Phosphorylation sites across stages of human erythroid differentiation from CD34+ progenitors in culture (1 to 218 of 2408)

Human CD34+ hematopoietic stem and progenitor cells from healthy donors were differentiated toward red blood cells in culture with erythropoietin, stem cell factor and IL-3. Cells were then sorted into five maturation stages, from progenitors through proerythroblasts and basophilic, polychromatophilic and orthochromatic erythroblasts. Phosphopeptides were enriched from each sorted population and measured by label-free data-dependent acquisition. Early stages depend on stem cell factor signalling through c-Kit, and later stages on erythropoietin receptor and JAK2 signalling. The study found that these pathways are attenuated in sequence, with downregulation of c-Kit/MAPK signalling as a key driver of terminal maturation.

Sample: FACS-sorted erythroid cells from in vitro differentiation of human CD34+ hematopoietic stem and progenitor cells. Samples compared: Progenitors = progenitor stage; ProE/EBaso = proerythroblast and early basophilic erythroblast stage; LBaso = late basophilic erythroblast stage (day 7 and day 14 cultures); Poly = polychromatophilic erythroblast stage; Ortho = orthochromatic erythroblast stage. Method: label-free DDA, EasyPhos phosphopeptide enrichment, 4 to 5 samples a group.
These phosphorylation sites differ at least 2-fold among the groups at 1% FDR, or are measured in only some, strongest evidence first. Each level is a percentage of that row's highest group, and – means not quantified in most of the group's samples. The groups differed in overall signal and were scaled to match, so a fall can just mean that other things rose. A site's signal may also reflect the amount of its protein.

* GYPA S130 [P02724] — Progenitors = <1, ProE/EBaso = <1, LBaso = 5, Poly = 17, Ortho = 100
* GYPA S148 [P02724] — Progenitors = <1, ProE/EBaso = 2, LBaso = 11, Poly = 49, Ortho = 100
* TMCC2/TMCC3 S438 [O75069] — Progenitors = <1, ProE/EBaso = <1, LBaso = <1, Poly = 5, Ortho = 100
* HEMGN S123 [Q9BXL5] — Progenitors = 2, ProE/EBaso = 12, LBaso = 32, Poly = 71, Ortho = 100
* TNS1 S1485 [Q9HBL0] — Progenitors = <1, ProE/EBaso = 2, LBaso = 5, Poly = 26, Ortho = 100
* HEMGN S363 [Q9BXL5] — Progenitors = 1, ProE/EBaso = 7, LBaso = 29, Poly = 73, Ortho = 100
* TNS1 S1228 [Q9HBL0] — Progenitors = 1, ProE/EBaso = 2, LBaso = 12, Poly = 60, Ortho = 100
* ANK1 S1428 [P16157] — Progenitors = –, ProE/EBaso = 1, LBaso = 8, Poly = 25, Ortho = 100
* ANK1 S1486 [P16157] — Progenitors = 2, ProE/EBaso = 10, LBaso = 35, Poly = 65, Ortho = 100
* MARCHF8 S253 [Q5T0T0] — Progenitors = 3, ProE/EBaso = 9, LBaso = 18, Poly = 42, Ortho = 100
* EPB41L3 S94 [Q9Y2J2] — Progenitors = <1, ProE/EBaso = 3, LBaso = 9, Poly = 40, Ortho = 100
* RAB3IL1 S168 [Q8TBN0] — Progenitors = 2, ProE/EBaso = 15, LBaso = 30, Poly = 58, Ortho = 100
* RAP1GAP S515 [P47736] — Progenitors = 2, ProE/EBaso = 5, LBaso = 10, Poly = 29, Ortho = 100
* DMTN S372 [Q08495] — Progenitors = 2, ProE/EBaso = 3, LBaso = 8, Poly = 35, Ortho = 100
* DMTN S289 [Q08495] — Progenitors = 5, ProE/EBaso = 4, LBaso = 8, Poly = 25, Ortho = 100
* GYPA S139 [P02724] — Progenitors = <1, ProE/EBaso = 6, LBaso = 20, Poly = 100, Ortho = 98
* DMTN S26 [Q08495] — Progenitors = 2, ProE/EBaso = 2, LBaso = 11, Poly = 26, Ortho = 100
* HECTD4 S1107 [Q9Y4D8] — Progenitors = 5, ProE/EBaso = 8, LBaso = 12, Poly = 28, Ortho = 100
* FOXO3 S284 [O43524] — Progenitors = 3, ProE/EBaso = 4, LBaso = 10, Poly = 19, Ortho = 100
* GYPA T133 [P02724] — Progenitors = <1, ProE/EBaso = 4, LBaso = 14, Poly = 52, Ortho = 100
* CDKN1B S178 [P46527] — Progenitors = 3, ProE/EBaso = 6, LBaso = 18, Poly = 46, Ortho = 100
* LPIN2 S243 [Q92539] — Progenitors = 4, ProE/EBaso = 6, LBaso = 8, Poly = 16, Ortho = 100
* SOX6 S454 [P35712] — Progenitors = –, ProE/EBaso = 5, LBaso = 19, Poly = 56, Ortho = 100
* RUNX1 T14 [Q01196] — Progenitors = 100, ProE/EBaso = 27, LBaso = 17, Poly = 8, Ortho = 4
* SLC2A1 S490 [P11166] — Progenitors = 1, ProE/EBaso = 2, LBaso = 5, Poly = 14, Ortho = 100
* BNIP3L S166 [O60238] — Progenitors = 3, ProE/EBaso = 3, LBaso = 8, Poly = 28, Ortho = 100
* HSP90AA1 S263 [P07900] — Progenitors = 89, ProE/EBaso = 90, LBaso = 88, Poly = 100, Ortho = 5
* TNS1 S1024 [Q9HBL0] — Progenitors = 1, ProE/EBaso = –, LBaso = 6, Poly = 38, Ortho = 100
* SAMSN1 S23 [Q9NSI8] — Progenitors = 100, ProE/EBaso = 16, LBaso = 10, Poly = 5, Ortho = 7
* SOX6 S442 [P35712] — Progenitors = –, ProE/EBaso = 2, LBaso = 9, Poly = 36, Ortho = 100
* ELMO1 S344 [Q92556] — Progenitors = 100, ProE/EBaso = 17, LBaso = 9, Poly = 4, Ortho = –
* MEF2C S222 [Q06413] — Progenitors = 100, ProE/EBaso = 20, LBaso = 7, Poly = 2, Ortho = –
* SPTA1 S261 [P02549] — Progenitors = –, ProE/EBaso = –, LBaso = 2, Poly = 5, Ortho = 100
* RAD23A S125 [P54725] — Progenitors = 5, ProE/EBaso = 5, LBaso = 9, Poly = 18, Ortho = 100
* ARHGAP45 S23 [Q92619] — Progenitors = 100, ProE/EBaso = 13, LBaso = 9, Poly = 5, Ortho = 4
* RFTN1 S220 [Q14699] — Progenitors = 100, ProE/EBaso = 25, LBaso = 15, Poly = 7, Ortho = 4
* LCP1 S5 [P13796] — Progenitors = 100, ProE/EBaso = 16, LBaso = 13, Poly = 5, Ortho = 4
* NOP2 S732 [P46087] — Progenitors = 100, ProE/EBaso = 99, LBaso = 88, Poly = 50, Ortho = 9
* DMTN S22 [Q08495] — Progenitors = 4, ProE/EBaso = 5, LBaso = 7, Poly = 33, Ortho = 100
* BLVRB S82 [P30043] — Progenitors = 6, ProE/EBaso = 10, LBaso = 24, Poly = 39, Ortho = 100
* FOXO3 S280 [O43524] — Progenitors = 4, ProE/EBaso = 4, LBaso = 14, Poly = 23, Ortho = 100
* GTPBP1 S12 [O00178] — Progenitors = 7, ProE/EBaso = 8, LBaso = 11, Poly = 29, Ortho = 100
* PALM2AKAP2 S862 [Q9Y2D5] — Progenitors = 100, ProE/EBaso = 37, LBaso = 16, Poly = 3, Ortho = –
* SLC4A1 S356 [P02730] — Progenitors = –, ProE/EBaso = 4, LBaso = 39, Poly = 83, Ortho = 100
* ANK1 S1690 [P16157] — Progenitors = 6, ProE/EBaso = 14, LBaso = 24, Poly = 48, Ortho = 100
* FHDC1 S664 [Q9C0D6] — Progenitors = –, ProE/EBaso = 2, LBaso = 5, Poly = 23, Ortho = 100
* GYPA S138 [P02724] — Progenitors = 2, ProE/EBaso = 3, LBaso = 16, Poly = 48, Ortho = 100
* CDKN1B S10 [P46527] — Progenitors = 3, ProE/EBaso = 2, LBaso = 7, Poly = 16, Ortho = 100
* AKAP12 S1331 [Q02952] — Progenitors = 100, ProE/EBaso = 4, LBaso = 6, Poly = 4, Ortho = 4
* FLI1 S241 [Q01543] — Progenitors = 100, ProE/EBaso = 4, LBaso = 6, Poly = –, Ortho = 2
* RAB3IL1 S179 [Q8TBN0] — Progenitors = 5, ProE/EBaso = 22, LBaso = 47, Poly = 100, Ortho = 88
* TNS1 S1373 [Q9HBL0] — Progenitors = <1, ProE/EBaso = 1, LBaso = 7, Poly = 13, Ortho = 100
* TNS1 S1088 [Q9HBL0] — Progenitors = –, ProE/EBaso = <1, LBaso = 4, Poly = 36, Ortho = 100
* TNS1 S1281 [Q9HBL0] — Progenitors = <1, ProE/EBaso = 1, LBaso = 8, Poly = 34, Ortho = 100
* DMTN S105 [Q08495] — Progenitors = 7, ProE/EBaso = 12, LBaso = 26, Poly = 60, Ortho = 100
* ADD2 S535 [P35612] — Progenitors = –, ProE/EBaso = 2, LBaso = 9, Poly = 28, Ortho = 100
* ETV6 S22 [P41212] — Progenitors = 100, ProE/EBaso = 13, LBaso = 7, Poly = 4, Ortho = 2
* ETV6 T18 [P41212] — Progenitors = 100, ProE/EBaso = 13, LBaso = 7, Poly = 4, Ortho = 2
* HEMGN T360 [Q9BXL5] — Progenitors = –, ProE/EBaso = 6, LBaso = 40, Poly = 85, Ortho = 100
* BNIP3L S120 [O60238] — Progenitors = 2, ProE/EBaso = 6, LBaso = 12, Poly = 6, Ortho = 100
* AKAP12 S598 [Q02952] — Progenitors = 100, ProE/EBaso = 7, LBaso = 7, Poly = 5, Ortho = 6
* FRMD4A S800 [Q9P2Q2] — Progenitors = –, ProE/EBaso = 6, LBaso = 14, Poly = 37, Ortho = 100
* FHDC1 S660 [Q9C0D6] — Progenitors = –, ProE/EBaso = 2, LBaso = 5, Poly = 22, Ortho = 100
* HECTD4 T2080 [Q9Y4D8] — Progenitors = 8, ProE/EBaso = 6, LBaso = 16, Poly = 31, Ortho = 100
* TNS1 S1032 [Q9HBL0] — Progenitors = –, ProE/EBaso = 3, LBaso = 11, Poly = 29, Ortho = 100
* DDX21 S121 [Q9NR30] — Progenitors = 100, ProE/EBaso = 85, LBaso = 61, Poly = 33, Ortho = 13
* HDAC7 S486 [Q8WUI4] — Progenitors = 100, ProE/EBaso = 65, LBaso = 41, Poly = 19, Ortho = 8
* CDC20 T106 [Q12834] — Progenitors = 44, ProE/EBaso = 91, LBaso = 100, Poly = 89, Ortho = 8
* ITSN1 S904 [Q15811] — Progenitors = 3, ProE/EBaso = 4, LBaso = 7, Poly = 37, Ortho = 100
* AKAP12 S627 [Q02952] — Progenitors = 100, ProE/EBaso = 4, LBaso = 3, Poly = 3, Ortho = 5
* HMGCS1 S495 [Q01581] — Progenitors = 63, ProE/EBaso = 100, LBaso = 81, Poly = 33, Ortho = 4
* UNG T60 [P13051] — Progenitors = 100, ProE/EBaso = 57, LBaso = 25, Poly = 3, Ortho = –
* DMTN S383 [Q08495] — Progenitors = 8, ProE/EBaso = 10, LBaso = 17, Poly = 30, Ortho = 100
* ARHGAP23 S361 [Q9P227] — Progenitors = 3, ProE/EBaso = 17, LBaso = 46, Poly = 96, Ortho = 100
* OSBP2 S762 [Q969R2] — Progenitors = –, ProE/EBaso = 6, LBaso = 14, Poly = 39, Ortho = 100
* PTK2B S375 [Q14289] — Progenitors = 21, ProE/EBaso = 3, LBaso = 5, Poly = 21, Ortho = 100
* STXBP5 S759 [Q5T5C0] — Progenitors = 100, ProE/EBaso = 21, LBaso = 15, Poly = –, Ortho = 6
* TMEM233 S2 [B4DJY2] — Progenitors = –, ProE/EBaso = –, LBaso = 4, Poly = 27, Ortho = 100
* PARN S557 [O95453] — Progenitors = 100, ProE/EBaso = 36, LBaso = 28, Poly = 20, Ortho = 9
* ARHGAP15 S243 [Q53QZ3] — Progenitors = 100, ProE/EBaso = 1, LBaso = –, Poly = –, Ortho = –
* EHBP1L1 S1168 [Q8N3D4] — Progenitors = 9, ProE/EBaso = 30, LBaso = 45, Poly = 80, Ortho = 100
* TMPO S158 [P42166] — Progenitors = 7, ProE/EBaso = 3, LBaso = 6, Poly = 60, Ortho = 100
* SOX6 S439 [P35712] — Progenitors = –, ProE/EBaso = 3, LBaso = 11, Poly = 41, Ortho = 100
* SP4 S770 [Q02446] — Progenitors = 5, ProE/EBaso = 5, LBaso = 13, Poly = 36, Ortho = 100
* ERMAP S418 [Q96PL5] — Progenitors = 10, ProE/EBaso = 30, LBaso = 46, Poly = 68, Ortho = 100
* ANK1 S856 [P16157] — Progenitors = 7, ProE/EBaso = 9, LBaso = 21, Poly = 39, Ortho = 100
* DMTN S113 [Q08495] — Progenitors = –, ProE/EBaso = –, LBaso = 6, Poly = 24, Ortho = 100
* KANK2 T14 [Q63ZY3] — Progenitors = 9, ProE/EBaso = 20, LBaso = 26, Poly = 47, Ortho = 100
* TAB3 S5 [Q8N5C8] — Progenitors = 5, ProE/EBaso = 8, LBaso = 9, Poly = 25, Ortho = 100
* UBE2O S839 [Q9C0C9] — Progenitors = 16, ProE/EBaso = 12, LBaso = 16, Poly = 27, Ortho = 100
* PGM1 S117 [P36871] — Progenitors = 100, ProE/EBaso = 13, LBaso = 9, Poly = 5, Ortho = 19
* ANK1 S1396 [P16157] — Progenitors = 5, ProE/EBaso = 9, LBaso = 45, Poly = 67, Ortho = 100
* H3-3A/H3C1/H3-5/… S58 [P84243] — Progenitors = 12, ProE/EBaso = 18, LBaso = 31, Poly = 45, Ortho = 100
* FNBP1 S296 [Q96RU3] — Progenitors = 100, ProE/EBaso = 2, LBaso = 3, Poly = 2, Ortho = –
* NUSAP1 S135 [Q9BXS6] — Progenitors = 8, ProE/EBaso = 19, LBaso = 39, Poly = 80, Ortho = 100
* AHNAK S5731 [Q09666] — Progenitors = 100, ProE/EBaso = 9, LBaso = 5, Poly = –, Ortho = –
* NOL8 S378 [Q76FK4] — Progenitors = 100, ProE/EBaso = 92, LBaso = 62, Poly = 34, Ortho = 14
* NUP98 S932 [P52948] — Progenitors = 4, ProE/EBaso = 4, LBaso = 4, Poly = –, Ortho = 100
* SLC43A1 S267 [O75387] — Progenitors = 9, ProE/EBaso = 25, LBaso = 36, Poly = 71, Ortho = 100
* LIG3 S210 [P49916] — Progenitors = 91, ProE/EBaso = 94, LBaso = 100, Poly = 68, Ortho = 14
* MLC1 S181 [Q15049] — Progenitors = 81, ProE/EBaso = 100, LBaso = 61, Poly = 10, Ortho = 5
* DMTN S156 [Q08495] — Progenitors = 4, ProE/EBaso = 9, LBaso = 15, Poly = 46, Ortho = 100
* HP1BP3 T85 [Q5SSJ5] — Progenitors = 13, ProE/EBaso = 9, LBaso = 15, Poly = 40, Ortho = 100
* SMIM1 S22 [B2RUZ4] — Progenitors = 10, ProE/EBaso = 17, LBaso = 27, Poly = 54, Ortho = 100
* H1-10 S31 [Q92522] — Progenitors = 10, ProE/EBaso = 12, LBaso = 26, Poly = 74, Ortho = 100
* LIN54 S310 [Q6MZP7] — Progenitors = 42, ProE/EBaso = 75, LBaso = 87, Poly = 100, Ortho = 15
* SH3KBP1 S230 [Q96B97] — Progenitors = 100, ProE/EBaso = 10, LBaso = 7, Poly = 5, Ortho = 8
* MCM4 S120 [P33991] — Progenitors = 47, ProE/EBaso = 64, LBaso = 100, Poly = 90, Ortho = 9
* FMNL1 S184 [O95466] — Progenitors = 100, ProE/EBaso = 4, LBaso = 6, Poly = –, Ortho = –
* TMEM233 S7 [B4DJY2] — Progenitors = –, ProE/EBaso = –, LBaso = 5, Poly = 34, Ortho = 100
* AGFG1 T177 [P52594] — Progenitors = 13, ProE/EBaso = 22, LBaso = 33, Poly = 59, Ortho = 100
* ANK1 S781 [P16157] — Progenitors = –, ProE/EBaso = 8, LBaso = 27, Poly = 49, Ortho = 100
* BNIP3L S65 [O60238] — Progenitors = –, ProE/EBaso = 3, LBaso = 2, Poly = 29, Ortho = 100
* USP36 S742 [Q9P275] — Progenitors = 100, ProE/EBaso = 69, LBaso = 59, Poly = 36, Ortho = 10
* TNS1 S1401 [Q9HBL0] — Progenitors = 3, ProE/EBaso = 5, LBaso = 17, Poly = 44, Ortho = 100
* C2orf49 T198 [Q9BVC5] — Progenitors = 41, ProE/EBaso = 85, LBaso = 99, Poly = 100, Ortho = 11
* RGCC S97 [Q9H4X1] — Progenitors = 9, ProE/EBaso = 8, LBaso = 15, Poly = 33, Ortho = 100
* EP300 S2309 [Q09472] — Progenitors = 3, ProE/EBaso = –, LBaso = 6, Poly = 14, Ortho = 100
* UNG S23 [P13051] — Progenitors = 100, ProE/EBaso = 55, LBaso = 23, Poly = 6, Ortho = –
* HEMGN S113 [Q9BXL5] — Progenitors = –, ProE/EBaso = 8, LBaso = 38, Poly = 100, Ortho = 26
* MARK3 S383 [P27448] — Progenitors = 13, ProE/EBaso = 21, LBaso = 32, Poly = 52, Ortho = 100
* DOCK2 S1685 [Q92608] — Progenitors = 100, ProE/EBaso = 11, LBaso = 7, Poly = –, Ortho = –
* FHDC1 S500 [Q9C0D6] — Progenitors = –, ProE/EBaso = 3, LBaso = 7, Poly = 15, Ortho = 100
* NOLC1 T607 [Q14978] — Progenitors = 75, ProE/EBaso = 100, LBaso = 89, Poly = 57, Ortho = 10
* SRFBP1 S203 [Q8NEF9] — Progenitors = 100, ProE/EBaso = 99, LBaso = 86, Poly = 52, Ortho = 13
* PPP4R2 S226 [Q9NY27] — Progenitors = 91, ProE/EBaso = 99, LBaso = 100, Poly = 74, Ortho = 16
* RACGAP1 S203 [Q9H0H5] — Progenitors = 12, ProE/EBaso = 17, LBaso = 35, Poly = 94, Ortho = 100
* NOLC1 T610 [Q14978] — Progenitors = 75, ProE/EBaso = 100, LBaso = 89, Poly = 57, Ortho = 10
* NOL8 T381 [Q76FK4] — Progenitors = 100, ProE/EBaso = 93, LBaso = 62, Poly = 39, Ortho = 16
* LIN54 S314 [Q6MZP7] — Progenitors = 45, ProE/EBaso = 77, LBaso = 88, Poly = 100, Ortho = 17
* WNK1 S1978 [Q9H4A3] — Progenitors = 5, ProE/EBaso = 5, LBaso = 6, Poly = 14, Ortho = 100
* ZNF609 S578 [O15014] — Progenitors = 100, ProE/EBaso = 55, LBaso = 53, Poly = 38, Ortho = 11
* RRP36 S73 [Q96EU6] — Progenitors = 100, ProE/EBaso = 100, LBaso = 88, Poly = 61, Ortho = 11
* MARCKSL1 S22 [P49006] — Progenitors = 100, ProE/EBaso = 60, LBaso = 43, Poly = 21, Ortho = 12
* STXBP5 S785 [Q5T5C0] — Progenitors = 100, ProE/EBaso = 23, LBaso = 14, Poly = 8, Ortho = 4
* GYPC S104 [P04921] — Progenitors = 12, ProE/EBaso = 26, LBaso = 39, Poly = 74, Ortho = 100
* SPTA1 S1284 [P02549] — Progenitors = 6, ProE/EBaso = 16, LBaso = 21, Poly = 28, Ortho = 100
* ZNF609 S576 [O15014] — Progenitors = 100, ProE/EBaso = 54, LBaso = 48, Poly = 36, Ortho = 11
* NSD2 T110 [O96028] — Progenitors = 45, ProE/EBaso = 73, LBaso = 90, Poly = 100, Ortho = 16
* ESCO2 S75 [Q56NI9] — Progenitors = 20, ProE/EBaso = 33, LBaso = 69, Poly = 100, Ortho = 17
* RERE S1266 [Q9P2R6] — Progenitors = 100, ProE/EBaso = 49, LBaso = 30, Poly = 16, Ortho = 10
* GPAT3 S68 [Q53EU6] — Progenitors = 100, ProE/EBaso = –, LBaso = 5, Poly = –, Ortho = –
* TOMM22 S15 [Q9NS69] — Progenitors = 15, ProE/EBaso = 5, LBaso = 8, Poly = 20, Ortho = 100
* DMTN S11 [Q08495] — Progenitors = 7, ProE/EBaso = 10, LBaso = 22, Poly = 41, Ortho = 100
* RBL1 S749 and/or S762 [P28749] — Progenitors = 61, ProE/EBaso = 100, LBaso = 97, Poly = 99, Ortho = 13
* C9orf40 S69 [Q8IXQ3] — Progenitors = 48, ProE/EBaso = 85, LBaso = 100, Poly = 88, Ortho = 11
* KANK2 S19 [Q63ZY3] — Progenitors = 13, ProE/EBaso = 24, LBaso = 32, Poly = 52, Ortho = 100
* NASP S497 [P49321] — Progenitors = 79, ProE/EBaso = 92, LBaso = 100, Poly = 80, Ortho = 15
* SGO1 S256 [Q5FBB7] — Progenitors = 32, ProE/EBaso = 38, LBaso = 54, Poly = 100, Ortho = 15
* RB1 S788 [P06400] — Progenitors = 66, ProE/EBaso = 78, LBaso = 100, Poly = 92, Ortho = 7
* MAST3 S348 [O60307] — Progenitors = 9, ProE/EBaso = 14, LBaso = 17, Poly = 25, Ortho = 100
* AHSP S101 [Q9NZD4] — Progenitors = 10, ProE/EBaso = 41, LBaso = 62, Poly = 80, Ortho = 100
* LAT S84 [O43561] — Progenitors = 100, ProE/EBaso = 16, LBaso = 16, Poly = 8, Ortho = –
* PDCD4 S457 [Q53EL6] — Progenitors = 100, ProE/EBaso = 92, LBaso = 72, Poly = 41, Ortho = 8
* RB1CC1 S624 [Q8TDY2] — Progenitors = –, ProE/EBaso = 8, LBaso = 12, Poly = 22, Ortho = 100
* SPTB S998 [P11277] — Progenitors = –, ProE/EBaso = 2, LBaso = 4, Poly = 5, Ortho = 100
* EPB41 S578 [P11171] — Progenitors = 9, ProE/EBaso = 30, LBaso = 63, Poly = 100, Ortho = 97
* H1-10 S27 [Q92522] — Progenitors = –, ProE/EBaso = 4, LBaso = 13, Poly = 47, Ortho = 100
* ARHGAP15 S43 [Q53QZ3] — Progenitors = 100, ProE/EBaso = 23, LBaso = 16, Poly = 12, Ortho = 11
* SLC12A6 S1029 [Q9UHW9] — Progenitors = 100, ProE/EBaso = 88, LBaso = 38, Poly = 23, Ortho = 13
* TMCC2 S464 [O75069] — Progenitors = –, ProE/EBaso = –, LBaso = –, Poly = 3, Ortho = 100
* DTL T516 [Q9NZJ0] — Progenitors = 62, ProE/EBaso = 88, LBaso = 100, Poly = 87, Ortho = 6
* ANKRD17 S2047 [O75179] — Progenitors = 96, ProE/EBaso = 100, LBaso = 77, Poly = 35, Ortho = 7
* HERC1 S2710 [Q15751] — Progenitors = 11, ProE/EBaso = 7, LBaso = 20, Poly = 26, Ortho = 100
* EPN2 S173 [O95208] — Progenitors = 6, ProE/EBaso = 25, LBaso = 39, Poly = 84, Ortho = 100
* DCAF6 S336 [Q58WW2] — Progenitors = 16, ProE/EBaso = 27, LBaso = 39, Poly = 53, Ortho = 100
* ADD2 S2 [P35612] — Progenitors = –, ProE/EBaso = 3, LBaso = 7, Poly = 40, Ortho = 100
* ATP2B1 S1155 [P20020] — Progenitors = 9, ProE/EBaso = 9, LBaso = 15, Poly = 30, Ortho = 100
* ADD1 S586 [P35611] — Progenitors = 8, ProE/EBaso = 12, LBaso = 28, Poly = 95, Ortho = 100
* ULK1 S623 [O75385] — Progenitors = 15, ProE/EBaso = 15, LBaso = 12, Poly = 35, Ortho = 100
* EPB41 S542 [P11171] — Progenitors = 9, ProE/EBaso = 19, LBaso = 23, Poly = 29, Ortho = 100
* CDK1/CDK3/CDK2 Y15 [P06493] — Progenitors = 65, ProE/EBaso = 100, LBaso = 92, Poly = 97, Ortho = 17
* RAP1GAP S484 [P47736] — Progenitors = –, ProE/EBaso = 10, LBaso = 11, Poly = 26, Ortho = 100
* ANK1 S1490 [P16157] — Progenitors = 3, ProE/EBaso = 9, LBaso = 32, Poly = 55, Ortho = 100
* ZC3H13 S1208 [Q5T200] — Progenitors = 100, ProE/EBaso = 97, LBaso = 94, Poly = 73, Ortho = 9
* MTA1 S576 [Q13330] — Progenitors = 76, ProE/EBaso = 80, LBaso = 85, Poly = 100, Ortho = 16
* ADD1 S358 [P35611] — Progenitors = 16, ProE/EBaso = 26, LBaso = 36, Poly = 53, Ortho = 100
* CBFA2T3 S459 [O75081] — Progenitors = 100, ProE/EBaso = 63, LBaso = 41, Poly = 33, Ortho = 12
* CDK1/CDK3/CDK2 T14 [P06493] — Progenitors = 63, ProE/EBaso = 100, LBaso = 91, Poly = 95, Ortho = 17
* ARHGEF6 S684 [Q15052] — Progenitors = 100, ProE/EBaso = 27, LBaso = 17, Poly = 10, Ortho = –
* PLA2G4A S437 [P47712] — Progenitors = 100, ProE/EBaso = 45, LBaso = 22, Poly = 12, Ortho = 8
* IRF2BPL S662 [Q9H1B7] — Progenitors = 100, ProE/EBaso = 96, LBaso = 71, Poly = 34, Ortho = 15
* PDCD4 S94 [Q53EL6] — Progenitors = 96, ProE/EBaso = 100, LBaso = 94, Poly = 40, Ortho = 12
* HMOX1 S229 [P09601] — Progenitors = 9, ProE/EBaso = 3, LBaso = –, Poly = 5, Ortho = 100
* SOX6 S466 [P35712] — Progenitors = –, ProE/EBaso = –, LBaso = 9, Poly = 26, Ortho = 100
* RB1 S795 [P06400] — Progenitors = 64, ProE/EBaso = 92, LBaso = 100, Poly = 86, Ortho = 9
* CLUH S664 [O75153] — Progenitors = 91, ProE/EBaso = 100, LBaso = 74, Poly = 39, Ortho = 16
* DMTN S152 [Q08495] — Progenitors = 8, ProE/EBaso = 11, LBaso = 30, Poly = 41, Ortho = 100
* ARHGAP15 S64 [Q53QZ3] — Progenitors = 100, ProE/EBaso = 51, LBaso = 24, Poly = 10, Ortho = 8
* H2BC4/H2BC12L/H2BC12/… S65 [P62807] — Progenitors = 12, ProE/EBaso = 9, LBaso = 18, Poly = 46, Ortho = 100
* SERBP1 S243 [Q8NC51] — Progenitors = 100, ProE/EBaso = 46, LBaso = 23, Poly = 7, Ortho = 10
* SRPK2 S494 [P78362] — Progenitors = 100, ProE/EBaso = 76, LBaso = 48, Poly = 33, Ortho = 15
* WWC3 T1033 [Q9ULE0] — Progenitors = –, ProE/EBaso = 12, LBaso = 15, Poly = 21, Ortho = 100
* MARF1 S760 [Q9Y4F3] — Progenitors = 14, ProE/EBaso = 16, LBaso = 17, Poly = 31, Ortho = 100
* RAD23A S205 [P54725] — Progenitors = 8, ProE/EBaso = 8, LBaso = 13, Poly = 31, Ortho = 100
* RFX7 S1125 [Q2KHR2] — Progenitors = 100, ProE/EBaso = 51, LBaso = 60, Poly = 28, Ortho = 7
* EI24 S330 [O14681] — Progenitors = 46, ProE/EBaso = 79, LBaso = 100, Poly = 98, Ortho = 20
* FCHO2 S403 [Q0JRZ9] — Progenitors = 16, ProE/EBaso = 27, LBaso = 40, Poly = 60, Ortho = 100
* LMNB1 S23 [P20700] — Progenitors = 46, ProE/EBaso = 68, LBaso = 100, Poly = 91, Ortho = 14
* STXBP5 S782 [Q5T5C0] — Progenitors = 100, ProE/EBaso = 26, LBaso = 16, Poly = 9, Ortho = 7
* EI24 S326 [O14681] — Progenitors = 48, ProE/EBaso = 79, LBaso = 100, Poly = 99, Ortho = 21
* RAP2C/RAP2B/RAP2A S66 [Q9Y3L5] — Progenitors = 7, ProE/EBaso = –, LBaso = 10, Poly = 19, Ortho = 100
* CDC20 S41 [Q12834] — Progenitors = 36, ProE/EBaso = 73, LBaso = 97, Poly = 100, Ortho = 9
* RAB6B/RAB6C S2 [Q9NRW1] — Progenitors = 10, ProE/EBaso = 12, LBaso = 17, Poly = 48, Ortho = 100
* TMPO S159 [P42166] — Progenitors = 7, ProE/EBaso = 11, LBaso = 13, Poly = 46, Ortho = 100
* MARCHF3 S237 [Q86UD3] — Progenitors = 12, ProE/EBaso = 19, LBaso = 28, Poly = 42, Ortho = 100
* YEATS2 S447 [Q9ULM3] — Progenitors = 86, ProE/EBaso = 100, LBaso = 83, Poly = 47, Ortho = 13
* AKAP12 S371 [Q02952] — Progenitors = 100, ProE/EBaso = 4, LBaso = 5, Poly = –, Ortho = –
* RB1 S807 [P06400] — Progenitors = 47, ProE/EBaso = 65, LBaso = 100, Poly = 79, Ortho = 10
* LYN S13 [P07948] — Progenitors = 100, ProE/EBaso = 49, LBaso = 32, Poly = 15, Ortho = 14
* USP47 S910 [Q96K76] — Progenitors = 19, ProE/EBaso = 8, LBaso = 21, Poly = 29, Ortho = 100
* PTPN7 S110 [P35236] — Progenitors = 14, ProE/EBaso = 13, LBaso = 16, Poly = 33, Ortho = 100
* DMTN S110 [Q08495] — Progenitors = –, ProE/EBaso = 7, LBaso = 10, Poly = 41, Ortho = 100
* KLF3 S74 [P57682] — Progenitors = 15, ProE/EBaso = 27, LBaso = 50, Poly = 100, Ortho = 67
* COBLL1 S256 [Q53SF7] — Progenitors = 9, ProE/EBaso = 63, LBaso = 71, Poly = 100, Ortho = 63
* AKAP12 S629 [Q02952] — Progenitors = 100, ProE/EBaso = 7, LBaso = 4, Poly = –, Ortho = 3
* CAP1 S310 [Q01518] — Progenitors = 100, ProE/EBaso = 66, LBaso = 50, Poly = 29, Ortho = 14
* ZFP36L2 S125 [P47974] — Progenitors = 100, ProE/EBaso = 75, LBaso = 51, Poly = 24, Ortho = 9

Many sites that peak in orthochromatic erythroblasts lie on red cell membrane and cytoskeleton proteins: glycophorin A, ankyrin-1, dematin and band 4.1-like protein 3. These proteins themselves accumulate during maturation, so site intensities here partly reflect protein abundance and are not normalized to it. Sites on RUNX1, SAMSN1 and HNRNPC are highest in progenitors. A site on HSP90-alpha stays level through the polychromatophilic stage and then falls sharply in orthochromatic erythroblasts.